Serum metabolites in healthy adults and gallstone patients with Liver Qi Stagnation or Liver-Gallbladder Damp-Heat syndrome

Serum was collected from healthy adults and from people with gallstone disease. The patients were classed by traditional Chinese medicine into two syndrome patterns: 'Liver Depression and Qi Stagnation' or 'Liver-Gallbladder Damp-Heat'. The extracts were profiled by untargeted reversed-phase liquid chromatography–mass spectrometry in positive ion mode. These syndrome categories come from traditional diagnosis and have no direct counterpart in conventional medicine.

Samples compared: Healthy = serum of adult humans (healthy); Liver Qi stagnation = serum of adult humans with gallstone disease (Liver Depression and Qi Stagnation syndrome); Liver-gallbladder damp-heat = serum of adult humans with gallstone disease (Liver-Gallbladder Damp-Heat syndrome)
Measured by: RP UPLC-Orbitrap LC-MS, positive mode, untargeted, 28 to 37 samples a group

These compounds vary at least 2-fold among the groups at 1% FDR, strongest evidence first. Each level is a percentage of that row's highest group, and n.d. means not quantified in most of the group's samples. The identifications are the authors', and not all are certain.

Caffeine: Healthy = 100, Liver Qi stagnation = 7, Liver-gallbladder damp-heat = 2
Theophylline: Healthy = 100, Liver Qi stagnation = 4, Liver-gallbladder damp-heat = <1
Theobromine: Healthy = 100, Liver Qi stagnation = 7, Liver-gallbladder damp-heat = 2
Piperine: Healthy = 100, Liver Qi stagnation = 15, Liver-gallbladder damp-heat = 3
LPE P-18:0: Healthy = 100, Liver Qi stagnation = 60, Liver-gallbladder damp-heat = 35
Trigonelline: Healthy = 100, Liver Qi stagnation = 26, Liver-gallbladder damp-heat = 19
CAR 16:1: Healthy = 49, Liver Qi stagnation = 79, Liver-gallbladder damp-heat = 100
LPE 18:1: Healthy = 100, Liver Qi stagnation = 48, Liver-gallbladder damp-heat = 41
LPE 20:3: Healthy = 100, Liver Qi stagnation = 56, Liver-gallbladder damp-heat = 46
LPE 20:4: Healthy = 100, Liver Qi stagnation = 54, Liver-gallbladder damp-heat = 48
N1-Acetylspermidine or N8-Acetylspermidine: Healthy = 32, Liver Qi stagnation = 48, Liver-gallbladder damp-heat = 100
Spermidine: Healthy = 31, Liver Qi stagnation = 76, Liver-gallbladder damp-heat = 100
CAR 9:0: Healthy = 100, Liver Qi stagnation = 40, Liver-gallbladder damp-heat = 63
LPE P-18:1: Healthy = 100, Liver Qi stagnation = 69, Liver-gallbladder damp-heat = 46
CAR 20:0: Healthy = 100, Liver Qi stagnation = 54, Liver-gallbladder damp-heat = 39
Phe-Trp: Healthy = 100, Liver Qi stagnation = 63, Liver-gallbladder damp-heat = 43
CAR 11:0: Healthy = 100, Liver Qi stagnation = 45, Liver-gallbladder damp-heat = 64
Tyr-Glu: Healthy = 100, Liver Qi stagnation = 49, Liver-gallbladder damp-heat = 48
Pyroglutamine: Healthy = 46, Liver Qi stagnation = 42, Liver-gallbladder damp-heat = 100
2-Aminooctanoic acid: Healthy = 100, Liver Qi stagnation = 60, Liver-gallbladder damp-heat = 42
Methionine sulfone: Healthy = 30, Liver Qi stagnation = 42, Liver-gallbladder damp-heat = 100
Ile-Val: Healthy = 100, Liver Qi stagnation = 67, Liver-gallbladder damp-heat = 38
2-Oxoarginine: Healthy = 100, Liver Qi stagnation = 50, Liver-gallbladder damp-heat = 36
N-Acetylornithine: Healthy = 100, Liver Qi stagnation = 69, Liver-gallbladder damp-heat = 47
S-Methylmethionine: Healthy = 47, Liver Qi stagnation = 77, Liver-gallbladder damp-heat = 100
Leu-Pro: Healthy = 53, Liver Qi stagnation = 47, Liver-gallbladder damp-heat = 100

Caffeine, its metabolites theophylline and theobromine, and the black-pepper alkaloid piperine were far higher in healthy controls than in either patient group. This more likely reflects differences in coffee, tea or food intake, for example dietary advice or fasting in patients, than gallstone metabolism. Several lysophosphatidylethanolamines were lower in both patient groups, and spermidine and acetylspermidine were highest in the damp-heat group.